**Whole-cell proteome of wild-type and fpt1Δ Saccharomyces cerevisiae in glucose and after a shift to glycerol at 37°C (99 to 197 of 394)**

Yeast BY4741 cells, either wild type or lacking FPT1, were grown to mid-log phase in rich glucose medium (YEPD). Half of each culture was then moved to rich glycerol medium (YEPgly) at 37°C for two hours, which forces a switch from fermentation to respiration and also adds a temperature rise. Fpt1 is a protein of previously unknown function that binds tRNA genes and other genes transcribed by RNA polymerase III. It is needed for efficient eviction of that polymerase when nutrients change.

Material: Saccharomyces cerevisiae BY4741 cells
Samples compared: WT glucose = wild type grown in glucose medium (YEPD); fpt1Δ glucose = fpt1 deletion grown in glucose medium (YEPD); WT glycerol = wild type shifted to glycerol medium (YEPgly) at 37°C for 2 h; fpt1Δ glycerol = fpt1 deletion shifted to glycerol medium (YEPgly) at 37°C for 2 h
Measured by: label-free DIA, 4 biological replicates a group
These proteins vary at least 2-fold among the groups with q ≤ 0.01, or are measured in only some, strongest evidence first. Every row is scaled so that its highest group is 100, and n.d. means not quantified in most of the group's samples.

Gene,Name,WT glucose,fpt1Δ glucose,WT glycerol,fpt1Δ glycerol
STE2,Pheromone alpha factor receptor,100,98,29,41
TY1B-MR1/TY1B-NL1,Transposon Ty1-MR1 Gag-Pol polyprotein,89,100,22,18
GSY2,Glycogen [starch] synthase isoform 2,28,31,100,98
ALD2/ALD3,Aldehyde dehydrogenase [NAD(P)+] 1,21,21,100,100
TPS2,Trehalose-phosphatase,31,35,100,98
TY1B-DR4,Transposon Ty1-DR4 Gag-Pol polyprotein,94,100,30,31
COX26,"Cytochrome c oxidase subunit 26, mitochondrial",17,17,100,85
YHR138C,Uncharacterized protein YHR138C,24,24,100,92
NCE102,Non-classical export protein 2,28,32,94,100
INO1,Inositol-3-phosphate synthase,7,n.d.,100,69
TSA2,Peroxiredoxin TSA2,24,23,100,83
SIM1,Probable secreted beta-glucosidase SIM1,100,95,27,23
GPT2,Glycerol-3-phosphate O-acyltransferase 2,33,34,100,97
SDS24,Protein SDS24,27,30,100,94
APJ1,J domain-containing protein APJ1,28,27,88,100
DRE2,Fe-S cluster assembly protein DRE2,100,98,32,34
FAA1,Long-chain-fatty-acid--CoA ligase 1,39,43,100,97
YOR289W,Uncharacterized protein YOR289W,22,25,100,81
GLC3,"1,4-alpha-glucan-branching enzyme",32,33,100,98
NTH1,Cytosolic neutral trehalase,27,31,100,98
TOD6,Transcriptional regulatory protein TOD6,100,92,33,32
UTH1,Probable secreted beta-glucosidase UTH1,97,100,31,28
HSP26,Heat shock protein 26,26,23,100,99
MHO1,MEMO1 family protein MHO1,25,27,97,100
PHO89,Phosphate permease PHO89,19,11,100,86
ATG8,Autophagy-related protein 8,16,14,100,91
SUT1,Sterol uptake protein 1,100,94,23,17
GPM2,Phosphoglycerate mutase 2,35,39,100,100
RPI1,Negative RAS protein regulator protein,92,100,25,29
IPT1,Inositolphosphotransferase 1,94,100,16,12
YDL199C,Putative metabolite transport protein YDL199C,23,19,100,81
TPS1,"Alpha,alpha-trehalose-phosphate synthase [UDP-forming] 56 kDa subunit",32,36,100,98
CIT2,"Citrate synthase, peroxisomal",27,25,94,100
YAT2,Carnitine O-acetyltransferase YAT2,12,14,100,92
EXG1,"Glucan 1,3-beta-glucosidase I/II",100,96,28,30
MSG5,Tyrosine-protein phosphatase MSG5,100,98,22,23
PNC1,Nicotinamidase,30,35,93,100
UBX6,UBX domain-containing protein 6,17,n.d.,94,100
EMI2,Putative glucokinase-2,39,44,96,100
CIT1,"Citrate synthase, mitochondrial",36,34,100,87
PDR15,ATP-dependent permease PDR15,23,31,91,100
YER079W,Uncharacterized protein YER079W,29,35,99,100
DBP1,ATP-dependent RNA helicase DBP1,36,33,100,92
KAR4,Karyogamy protein KAR4,100,82,11,15
EMP46,Protein EMP46,20,18,93,100
BDF2,Bromodomain-containing factor 2,100,88,26,27
HXT2,High-affinity glucose transporter HXT2,29,33,86,100
STP4,Zinc finger protein STP4,26,11,100,94
GDH2,NAD-specific glutamate dehydrogenase,29,30,100,89
BOL1,BolA-like protein 1,91,100,35,36
PBI2,Protease B inhibitor 2,32,30,100,86
UMP1,Proteasome maturation factor UMP1,38,31,100,88
MSN4,Zinc finger protein MSN4,100,92,28,27
GCG1,Glutathione-specific gamma-glutamylcyclotransferase,97,100,28,35
CHS3,Chitin synthase 3,100,96,41,36
FRK1,Fatty acyl-CoA synthetase and RNA processing-associated kinase 1,93,100,26,27
AMS1,Alpha-mannosidase,32,34,100,91
YLR177W,Uncharacterized protein YLR177W,16,22,97,100
OPY2,Protein OPY2,100,92,25,32
YHR097C,Uncharacterized protein YHR097C,34,36,100,98
CTT1,Catalase T,21,22,100,93
PHM7,Phosphate metabolism protein 7,19,18,93,100
TPO4,Polyamine transporter 4,31,23,88,100
YBL028C,UPF0642 protein YBL028C,100,88,41,41
NDI1,"Rotenone-insensitive NADH-ubiquinone oxidoreductase, mitochondrial",36,35,100,89
STP1,Transcription factor STP1,99,100,35,31
PIC2,Mitochondrial phosphate carrier protein 2,30,26,100,97
PNS1,Protein PNS1,32,26,100,84
GPM3,Phosphoglycerate mutase 3,99,100,33,33
GDS1,Protein GDS1,100,94,35,31
YPK2,Serine/threonine-protein kinase YPK2/YKR2,23,27,100,94
SDH6,"Succinate dehydrogenase assembly factor 1, mitochondrial",14,39,85,100
TY2B-LR2,Transposon Ty2-LR2 Gag-Pol polyprotein,100,91,17,13
FLC1,Flavin carrier protein 1,100,96,34,29
VID24,GID complex substrate-recognition subunit 4,100,87,13,17
FAA2,Long-chain-fatty-acid--CoA ligase 2,33,34,100,93
OM45,Mitochondrial outer membrane protein OM45,35,28,100,88
YBL081W,Uncharacterized protein YBL081W,98,100,34,34
SKG6,Protein SKG6,95,100,37,40
PPN2,Zinc-dependent endopolyphosphatase,100,95,42,37
YIL055C,Uncharacterized protein YIL055C,23,34,100,98
TYW1,S-adenosyl-L-methionine-dependent tRNA 4-demethylwyosine synthase,96,100,39,39
HLR1,Protein HLR1,100,99,33,38
SAF1,SCF-associated factor 1,33,40,100,97
TY1B-JR2/TY1B-MR1/TY1B-NL1,Transposon Ty1-JR2 Gag-Pol polyprotein,89,100,25,26
SSA3,Heat shock protein SSA3,31,23,100,75
HSP42,Heat shock protein 42,36,35,100,94
SRD1,Pre-rRNA-processing protein SRD1,81,100,25,17
NNR1,NAD(P)H-hydrate epimerase,35,34,100,98
CDC4,Cell division control protein 4,100,89,25,33
DCS1,m7GpppX diphosphatase,45,46,100,100
REE1,Regulation of enolase protein 1,36,37,100,87
YMR122W-A,Uncharacterized endoplasmic reticulum membrane protein YMR122W-A,100,77,37,24
SDH3,"Succinate dehydrogenase [ubiquinone] cytochrome b subunit, mitochondrial",35,28,100,75
OLE1,Acyl-CoA desaturase 1,96,100,39,42
YNR014W,Uncharacterized protein YNR014W,17,30,100,92
AXL2,Axial budding pattern protein 2,97,100,47,40
ORM2,Protein ORM2,44,40,100,91
TDA1,Serine/threonine-protein kinase TDA1,37,39,100,91